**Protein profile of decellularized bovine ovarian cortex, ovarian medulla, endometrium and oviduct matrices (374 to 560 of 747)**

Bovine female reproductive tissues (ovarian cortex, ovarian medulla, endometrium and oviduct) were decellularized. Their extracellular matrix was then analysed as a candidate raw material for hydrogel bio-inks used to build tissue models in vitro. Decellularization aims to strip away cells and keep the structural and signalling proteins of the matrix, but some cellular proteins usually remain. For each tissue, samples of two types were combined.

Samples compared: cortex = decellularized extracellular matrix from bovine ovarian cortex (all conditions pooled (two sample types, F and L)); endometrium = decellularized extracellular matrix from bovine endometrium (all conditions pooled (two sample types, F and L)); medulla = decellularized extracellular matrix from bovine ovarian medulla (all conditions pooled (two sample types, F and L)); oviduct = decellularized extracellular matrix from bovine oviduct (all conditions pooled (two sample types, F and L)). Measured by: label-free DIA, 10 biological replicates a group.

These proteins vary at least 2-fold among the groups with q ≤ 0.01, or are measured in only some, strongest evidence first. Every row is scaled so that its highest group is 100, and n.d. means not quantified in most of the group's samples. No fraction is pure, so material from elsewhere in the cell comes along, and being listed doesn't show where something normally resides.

ADP/ATP translocase 1 (SLC25A4): cortex = n.d., endometrium = n.d., medulla = 41, oviduct = 100; sn-1-specific diacylglycerol lipase ABHD11 (ABHD11): cortex = 48, endometrium = 100, medulla = 29, oviduct = 46; General vesicular transport factor p115 (USO1): cortex = 44, endometrium = 84, medulla = 53, oviduct = 100; Core histone macro-H2A (MACROH2A2): cortex = 100, endometrium = 62, medulla = 40, oviduct = 28; Armadillo repeat containing 6 (ARMC6): cortex = 68, endometrium = 100, medulla = 39, oviduct = 41; 4'-phosphopantetheinyl transferase (AASDHPPT): cortex = 47, endometrium = 35, medulla = 49, oviduct = 100; tRNA (adenine(58)-N(1))-methyltransferase catalytic subunit TRMT61A (TRMT61A): cortex = 43, endometrium = 100, medulla = 40, oviduct = 64; Histone deacetylase 3 (HDAC3): cortex = 37, endometrium = 100, medulla = 39, oviduct = 49; PDZ and LIM domain protein 4 (PDLIM4): cortex = 50, endometrium = 44, medulla = 45, oviduct = 100; Plectin (PLEC): cortex = 44, endometrium = 74, medulla = 39, oviduct = 100; NID1 protein (NID1): cortex = 100, endometrium = 28, medulla = 68, oviduct = 64; Adhesion G protein-coupled receptor E5 (ADGRE5): cortex = n.d., endometrium = 100, medulla = 48, oviduct = 56; Myosin light chain 3 (MYL3): cortex = 69, endometrium = 30, medulla = 100, oviduct = 65; Large ribosomal subunit protein eL18 (RPL18): cortex = 100, endometrium = 24, medulla = 37, oviduct = 59; IGK protein (IGK): cortex = 40, endometrium = 83, medulla = 100, oviduct = 52; Cytokine induced protein 29 kDa (CIP29): cortex = 35, endometrium = 68, medulla = 100, oviduct = 64; Unconventional myosin-VI (MYO6): cortex = 50, endometrium = 100, medulla = 30, oviduct = 55; Pre-mRNA-processing factor 19 (PRPF19): cortex = 44, endometrium = 100, medulla = 48, oviduct = 49.
Fibrillin-1 (FBN1): cortex = 95, endometrium = 27, medulla = 77, oviduct = 100; Cystatin-B (CSTB): cortex = 100, endometrium = 24, medulla = 78, oviduct = 45; Integrin subunit alpha 1 (ITGA1): cortex = 48, endometrium = 38, medulla = 42, oviduct = 100; Splicing factor 3A subunit 2 (SF3A2): cortex = n.d., endometrium = 100, medulla = 45, oviduct = 67; Heat shock 70 kDa protein 1B (HSPA1B/HSPA1A): cortex = 71, endometrium = 49, medulla = 62, oviduct = 100; Complement component 5 (C5): cortex = 60, endometrium = 57, medulla = 100, oviduct = 39; Polyribonucleotide 5'-hydroxyl-kinase Clp1 (CLP1): cortex = n.d., endometrium = 100, medulla = 25, oviduct = 43; Glutathione S-transferase LANCL1 (LANCL1): cortex = 100, endometrium = 36, medulla = 97, oviduct = 65; Zeta-crystallin (CRYZ): cortex = 61, endometrium = 33, medulla = 100, oviduct = 57; Proteasome subunit beta type-9 (PSMB9): cortex = 33, endometrium = 100, medulla = 55, oviduct = 77; Enoyl-CoA delta isomerase 2 (ECI2): cortex = n.d., endometrium = 100, medulla = 55, oviduct = 29; Ribonuclease H2 subunit C (RNASEH2C): cortex = 47, endometrium = 100, medulla = 33, oviduct = 59; CAD protein (CAD): cortex = 100, endometrium = 55, medulla = 39, oviduct = 34; Dachsous cadherin-related 1 (DCHS1): cortex = 100, endometrium = 57, medulla = 75, oviduct = 41; Centrin-2 (CETN2): cortex = 48, endometrium = 55, medulla = 39, oviduct = 100; Lipoamide acyltransferase component of branched-chain alpha-keto acid dehydrogenase complex, mitochondrial (DBT): cortex = 47, endometrium = 51, medulla = 37, oviduct = 100; Nuclear migration protein nudC (NUDC): cortex = 48, endometrium = 46, medulla = 53, oviduct = 100; Poly(U)-binding-splicing factor PUF60 (PUF60): cortex = n.d., endometrium = 100, medulla = 44, oviduct = 61.
ADP-ribosylation factor GTPase-activating protein 3 (ARFGAP3): cortex = 34, endometrium = 88, medulla = 62, oviduct = 100; Phosphatidylethanolamine-binding protein 1 (PEBP1): cortex = 100, endometrium = 20, medulla = 40, oviduct = 28; WD repeat-containing protein 1 (WDR1): cortex = 68, endometrium = 34, medulla = 100, oviduct = 62; Heterogeneous nuclear ribonucleoprotein F (HNRNPF): cortex = 45, endometrium = 100, medulla = 42, oviduct = 70; N-acetylneuraminate synthase (NANS): cortex = 51, endometrium = 80, medulla = 39, oviduct = 100; Protein kinase C and casein kinase substrate in neurons 2 (PACSIN2): cortex = 35, endometrium = 90, medulla = 56, oviduct = 100; Small nuclear ribonucleoprotein G (SNRPG): cortex = 54, endometrium = 100, medulla = 33, oviduct = 40; Zyxin (ZYX): cortex = 95, endometrium = 38, medulla = 96, oviduct = 100; Catenin beta-1 (CTNNB1): cortex = 58, endometrium = 92, medulla = 43, oviduct = 100; ZFP36 ring finger protein like 1 (ZFP36L1): cortex = 29, endometrium = 100, medulla = 25, oviduct = 36; NFKB inhibitor interacting Ras-like 2 (NKIRAS2): cortex = 43, endometrium = 100, medulla = 36, oviduct = 68; Collagen alpha-2(I) chain (COL1A2): cortex = 100, endometrium = 50, medulla = 51, oviduct = 22; Cell division cycle and apoptosis regulator 1 (CCAR1): cortex = 32, endometrium = 100, medulla = 46, oviduct = 59; Single-strand selective monofunctional uracil DNA glycosylase (SMUG1): cortex = 100, endometrium = 54, medulla = 54, oviduct = 31; 2-oxoisovalerate dehydrogenase subunit beta, mitochondrial (BCKDHB): cortex = 62, endometrium = 41, medulla = 47, oviduct = 100; Heat shock protein beta-6 (HSPB6): cortex = 57, endometrium = 42, medulla = 61, oviduct = 100; Thyroid hormone receptor interactor 10 (TRIP10): cortex = 44, endometrium = 100, medulla = 78, oviduct = 69; WD repeat-containing protein 55 (WDR55): cortex = n.d., endometrium = 100, medulla = n.d., oviduct = 26.
Reticulocalbin 1 (RCN1): cortex = 34, endometrium = 100, medulla = 44, oviduct = 59; Proteasome activator subunit 3 (PSME3): cortex = n.d., endometrium = 100, medulla = 32, oviduct = 77; Tetranectin (CLEC3B): cortex = 62, endometrium = 28, medulla = 100, oviduct = 28; SON DNA and RNA binding protein (SON): cortex = 64, endometrium = 100, medulla = 36, oviduct = 63; Protein phosphatase, Mg2+/Mn2+ dependent 1F (PPM1F): cortex = 56, endometrium = 47, medulla = 100, oviduct = 40; Catalase (CAT): cortex = 48, endometrium = 62, medulla = 63, oviduct = 100; Pre-mRNA-splicing factor 38A (PRPF38A): cortex = n.d., endometrium = 100, medulla = 41, oviduct = 51; Small nuclear ribonucleoprotein Sm D3 (SNRPD3): cortex = 66, endometrium = 100, medulla = 57, oviduct = 43; NudE neurodevelopment protein 1 (NDE1): cortex = n.d., endometrium = 95, medulla = 28, oviduct = 100; GTP-binding protein Rheb (RHEB): cortex = 59, endometrium = 32, medulla = n.d., oviduct = 100; ADP/ATP translocase 3 (SLC25A6): cortex = 61, endometrium = 53, medulla = 40, oviduct = 100; Ig-like domain-containing protein (A0A3Q1LSF0): cortex = 42, endometrium = 55, medulla = 100, oviduct = 43; Cadherin 11 (CDH11): cortex = 100, endometrium = 75, medulla = 48, oviduct = 38; Scinderin (SCIN): cortex = 35, endometrium = 100, medulla = 72, oviduct = 98; LSM7 homolog, U6 small nuclear RNA and mRNA degradation associated (LSM7): cortex = 58, endometrium = 100, medulla = 40, oviduct = 63; SMARCE1 protein (SMARCE1): cortex = n.d., endometrium = 100, medulla = 39, oviduct = 56; Meis homeobox 1 (MEIS1): cortex = 58, endometrium = 50, medulla = 42, oviduct = 100; Retinol-binding protein 1 (RBP1): cortex = 100, endometrium = n.d., medulla = 35, oviduct = n.d..
Pyruvate kinase (PKM): cortex = 100, endometrium = 46, medulla = 75, oviduct = 59; Uncharacterized protein (LOC107131209): cortex = 49, endometrium = 52, medulla = 100, oviduct = 52; Ig-like domain-containing protein (A0A3Q1LPG0): cortex = 37, endometrium = 63, medulla = 100, oviduct = 41; S-adenosylmethionine synthase (MAT2A): cortex = 43, endometrium = 88, medulla = 43, oviduct = 100; Protein FAM114A2 (FAM114A1): cortex = 62, endometrium = 38, medulla = 100, oviduct = 49; 14-3-3 protein eta (YWHAH): cortex = 58, endometrium = 37, medulla = 100, oviduct = 59; Non-POU domain containing octamer binding (NONO): cortex = 100, endometrium = 92, medulla = 48, oviduct = 63; Protein phosphatase, Mg2+/Mn2+ dependent 1H (PPM1H): cortex = n.d., endometrium = 100, medulla = n.d., oviduct = 37; Kininogen-1 (KNG1): cortex = 56, endometrium = 75, medulla = 100, oviduct = 35; Small ribosomal subunit protein uS19 (RPS15): cortex = 100, endometrium = 64, medulla = 100, oviduct = 22; Myosin regulatory light polypeptide 9 (MYL9): cortex = 84, endometrium = 28, medulla = 100, oviduct = 80; Solute carrier family 25 member 3 (SLC25A3): cortex = 45, endometrium = 60, medulla = 40, oviduct = 100; Rab GDP dissociation inhibitor alpha (GDI1): cortex = 64, endometrium = 44, medulla = 100, oviduct = 54; Collagen type VI alpha 1 chain (COL6A1): cortex = 87, endometrium = 37, medulla = 100, oviduct = 79; Na(+)/H(+) exchange regulatory cofactor NHE-RF (SLC9A3R2): cortex = 31, endometrium = 100, medulla = 44, oviduct = 53; Splicing factor 1 (SF1): cortex = 44, endometrium = 100, medulla = 51, oviduct = 97; Rabaptin, RAB GTPase binding effector protein 1 (RABEP1): cortex = 34, endometrium = 100, medulla = n.d., oviduct = n.d.; Apoptosis inducing factor mitochondria associated 1 (AIFM1): cortex = 76, endometrium = 83, medulla = 40, oviduct = 100.
Cleavage and polyadenylation specificity factor subunit 2 (CPSF2): cortex = 32, endometrium = 100, medulla = 43, oviduct = 56; Double zinc ribbon and ankyrin repeat domains 1 (C13H20ORF12): cortex = 31, endometrium = n.d., medulla = n.d., oviduct = 100; Chloride intracellular channel protein 1 (CLIC1): cortex = 59, endometrium = 39, medulla = 100, oviduct = 66; Heat shock protein HSP 90-beta (HSP90AB1): cortex = 45, endometrium = 45, medulla = 100, oviduct = 75; Collagen type VI alpha 2 chain (COL6A2): cortex = 86, endometrium = 37, medulla = 100, oviduct = 83; Ig-like domain-containing protein (G3MXB5): cortex = 30, endometrium = 58, medulla = 28, oviduct = 100; Serine/threonine-protein phosphatase 2A 55 kDa regulatory subunit B (PPP2R2A): cortex = 100, endometrium = 34, medulla = 92, oviduct = 89; Peroxidase (PXDN): cortex = 92, endometrium = 83, medulla = 100, oviduct = 33; Filamin-binding LIM protein 1 (FBLIM1): cortex = 65, endometrium = 40, medulla = 100, oviduct = 28; Glutathione peroxidase 7 (GPX7): cortex = 100, endometrium = 100, medulla = 94, oviduct = 35; SEC24 homolog D, COPII coat complex component (SEC24D): cortex = 34, endometrium = 73, medulla = 36, oviduct = 100; Apolipoprotein C-III (APOC3): cortex = 58, endometrium = n.d., medulla = 100, oviduct = 30; Twinfilin-1 (TWF1): cortex = 42, endometrium = 54, medulla = 54, oviduct = 100; 14-3-3 protein gamma (YWHAG): cortex = 60, endometrium = 43, medulla = 100, oviduct = 45; mRNA export factor (RAE1): cortex = 56, endometrium = 100, medulla = 37, oviduct = 56; Antithrombin-III (SERPINC1): cortex = 81, endometrium = 44, medulla = 100, oviduct = 69; Rab GTPase-binding effector protein 2 (RABEP2): cortex = 53, endometrium = 100, medulla = 38, oviduct = 61; KIAA1217 (KIAA1217): cortex = n.d., endometrium = 100, medulla = n.d., oviduct = 32.
Transforming acidic coiled-coil containing protein 1 (TACC1): cortex = 47, endometrium = 98, medulla = 48, oviduct = 100; NIMA related kinase 7 (NEK7): cortex = 100, endometrium = 41, medulla = 87, oviduct = 98; 45 kDa calcium-binding protein (SDF4): cortex = n.d., endometrium = 100, medulla = n.d., oviduct = 41; Hypoxia up-regulated 1 (HYOU1): cortex = 49, endometrium = 58, medulla = 42, oviduct = 100; Matrin 3 (MATR3): cortex = 56, endometrium = 100, medulla = 46, oviduct = 58; Adiponectin (ADIPOQ): cortex = 38, endometrium = 100, medulla = 98, oviduct = 76; Laminin subunit gamma 1 (LAMC1): cortex = 69, endometrium = 39, medulla = 92, oviduct = 100; Platelet-activating factor acetylhydrolase IB subunit beta (PAFAH1B1): cortex = 100, endometrium = 37, medulla = 71, oviduct = 54; DAZ associated protein 1 (DAZAP1): cortex = 35, endometrium = 100, medulla = 42, oviduct = 55; CPXM1 protein (CPXM1): cortex = 45, endometrium = 75, medulla = 100, oviduct = 40; Beta-glucuronidase (GUSB): cortex = 100, endometrium = n.d., medulla = 70, oviduct = 41; Serine/arginine-rich splicing factor 6 (SRSF6): cortex = 39, endometrium = 100, medulla = 59, oviduct = 35; Lamin A/C (LMNA): cortex = 46, endometrium = 100, medulla = 77, oviduct = 71; LIM and SH3 domain protein 1 (LASP1): cortex = 97, endometrium = 50, medulla = 100, oviduct = 79; Coagulation factor IX (F9): cortex = 75, endometrium = 46, medulla = 100, oviduct = 36; S-methyl-5'-thioadenosine phosphorylase (MTAP): cortex = 100, endometrium = 37, medulla = 76, oviduct = 54; Transcription elongation regulator 1 (TCERG1): cortex = 50, endometrium = 100, medulla = 39, oviduct = 44; Cytochrome c oxidase subunit 2 (MT-CO2): cortex = 56, endometrium = 86, medulla = 39, oviduct = 100.
RNA helicase (DDX46): cortex = 57, endometrium = 100, medulla = 36, oviduct = 65; Delta-1-pyrroline-5-carboxylate synthase (ALDH18A1): cortex = 66, endometrium = 100, medulla = 40, oviduct = 55; Procollagen-proline 4-dioxygenase (P4HA2): cortex = 86, endometrium = 76, medulla = 100, oviduct = 43; Acylamino-acid-releasing enzyme (APEH): cortex = 43, endometrium = 43, medulla = 100, oviduct = 54; Growth arrest specific 7 (GAS7): cortex = 100, endometrium = 77, medulla = 76, oviduct = 43; Persulfide dioxygenase ETHE1, mitochondrial (ETHE1): cortex = 57, endometrium = 100, medulla = 46, oviduct = 63; DNA-directed RNA polymerases I, II, and III subunit RPABC1 (POLR2E): cortex = 42, endometrium = 100, medulla = 44, oviduct = 42; GRIP1 associated protein 1 (GRIPAP1): cortex = n.d., endometrium = 100, medulla = n.d., oviduct = 49; Protein SEC13 homolog (SEC13): cortex = 48, endometrium = 100, medulla = 55, oviduct = 74; Caveolin-1 (CAV1): cortex = 38, endometrium = 36, medulla = 44, oviduct = 100; L-xylulose reductase (DCXR): cortex = 55, endometrium = 34, medulla = 43, oviduct = 100; Leucine rich repeat containing 17 (LRRC17): cortex = 97, endometrium = n.d., medulla = 100, oviduct = 26; Tubulin beta-5 chain (TUBB5): cortex = 100, endometrium = 55, medulla = 54, oviduct = 45; Probable E3 ubiquitin-protein ligase makorin-2 (MKRN2): cortex = 43, endometrium = 100, medulla = 37, oviduct = 73; MRGPRF protein (MRGPRF): cortex = n.d., endometrium = n.d., medulla = 36, oviduct = 100; Apolipoprotein E (APOE): cortex = 60, endometrium = 100, medulla = 74, oviduct = 37; DEAD box protein 5 (DDX5): cortex = n.d., endometrium = 100, medulla = 41, oviduct = 42; Actin-binding protein WASF2 (WASF2): cortex = 46, endometrium = 83, medulla = 60, oviduct = 100.
TAP binding protein (TAPBP): cortex = n.d., endometrium = 99, medulla = 47, oviduct = 100; CDGSH iron-sulfur domain-containing protein 1 (CISD1): cortex = 33, endometrium = n.d., medulla = n.d., oviduct = 100; Aminopeptidase N (ANPEP): cortex = 100, endometrium = 98, medulla = 74, oviduct = 45; LIM and senescent cell antigen-like-containing domain protein 2 (LIMS2): cortex = 49, endometrium = 33, medulla = 100, oviduct = 71; Profilin-2 (PFN2): cortex = 100, endometrium = 42, medulla = 85, oviduct = 81; Euchromatic histone lysine methyltransferase 2 (EHMT2): cortex = n.d., endometrium = 100, medulla = n.d., oviduct = 33; LMAN1 protein (LMAN1): cortex = 42, endometrium = 100, medulla = 56, oviduct = 94; Neuropilin (NRP2): cortex = 75, endometrium = n.d., medulla = 100, oviduct = 43; Dihydrolipoyllysine-residue acetyltransferase component of pyruvate dehydrogenase complex (DLAT): cortex = 81, endometrium = 47, medulla = 37, oviduct = 100; TAP1 protein (TAP1): cortex = 32, endometrium = 100, medulla = n.d., oviduct = 47; Non-selective voltage-gated ion channel VDAC1 (VDAC1): cortex = 62, endometrium = 69, medulla = 39, oviduct = 100; Septin-5 (SEPTIN5): cortex = 63, endometrium = 100, medulla = 40, oviduct = 48; KH domain-containing RNA-binding protein QKI (QKI): cortex = 55, endometrium = 100, medulla = 58, oviduct = 50; TIA1 cytotoxic granule associated RNA binding protein like 1 (TIAL1): cortex = 54, endometrium = 100, medulla = 46, oviduct = 57; SEC23 interacting protein (SEC23IP): cortex = 54, endometrium = 100, medulla = 35, oviduct = 58; TBL1X receptor 1 (TBL1XR1): cortex = 45, endometrium = 100, medulla = 49, oviduct = 58; Homer scaffold protein 3 (HOMER3): cortex = n.d., endometrium = 100, medulla = n.d., oviduct = 36; F-box and WD repeat domain containing 8 (FBXW8): cortex = 100, endometrium = 40, medulla = 61, oviduct = 37.
Protein SGT1 homolog (SUGT1): cortex = 45, endometrium = 41, medulla = 43, oviduct = 100; Ig lamda chain variable region (A0A6B9SEF7): cortex = 28, endometrium = 63, medulla = 100, oviduct = 36; TAR DNA-binding protein 43 (TARDBP): cortex = 56, endometrium = 100, medulla = 47, oviduct = 54; L-lactate dehydrogenase B chain (LDHB): cortex = 100, endometrium = 42, medulla = 65, oviduct = 56; Uncharacterized protein (A0A3Q1LFQ2): cortex = 84, endometrium = 100, medulla = 74, oviduct = 50; DNA polymerase delta interacting protein 2 (POLDIP2): cortex = 66, endometrium = 100, medulla = 44, oviduct = 48; U6 snRNA-associated Sm-like protein LSm3 (LSM3): cortex = 53, endometrium = 100, medulla = 40, oviduct = 53; Coronin (CORO1B): cortex = 47, endometrium = 87, medulla = 76, oviduct = 100; Alpha-1B-glycoprotein (A1BG): cortex = 89, endometrium = 35, medulla = 100, oviduct = 60; Cytochrome c oxidase subunit 7A2, mitochondrial (COX7A2): cortex = 43, endometrium = 55, medulla = 43, oviduct = 100; SERPINA10 protein (SERPINA10): cortex = 50, endometrium = 62, medulla = 100, oviduct = 39; LSM6 homolog, U6 small nuclear RNA and mRNA degradation associated (LSM6): cortex = 71, endometrium = 100, medulla = 40, oviduct = 47; Transcription factor BTF3 homolog 4 (BTF3L4): cortex = 57, endometrium = 100, medulla = 45, oviduct = 85; Neuronal-specific septin-3 (SEPTIN3): cortex = 93, endometrium = 100, medulla = 32, oviduct = 44; Ribonuclease T2 (RNASET2): cortex = n.d., endometrium = 36, medulla = 100, oviduct = 83; Large ribosomal subunit protein eL33 (RPL35A): cortex = 78, endometrium = 100, medulla = 40, oviduct = 67; Unconventional myosin-Ic (MYO1C): cortex = 49, endometrium = 75, medulla = 63, oviduct = 100; Very long-chain specific acyl-CoA dehydrogenase, mitochondrial (ACADVL): cortex = 36, endometrium = 100, medulla = 58, oviduct = 77.
Cochlin (COCH): cortex = 38, endometrium = n.d., medulla = 100, oviduct = n.d.; SPARC like 1 (SPARCL1): cortex = 79, endometrium = 36, medulla = 100, oviduct = 44; Latent transforming growth factor beta binding protein 3 (LTBP3): cortex = 100, endometrium = n.d., medulla = 56, oviduct = n.d.; Breast cancer metastasis-suppressor 1-like protein (BRMS1L): cortex = n.d., endometrium = 100, medulla = n.d., oviduct = 38; Ceruloplasmin (CP): cortex = 45, endometrium = 83, medulla = 100, oviduct = 41; Serine/arginine-rich splicing factor 1 (SRSF1): cortex = 40, endometrium = 83, medulla = 100, oviduct = 43; RAS related (RRAS): cortex = 81, endometrium = 40, medulla = 100, oviduct = 75.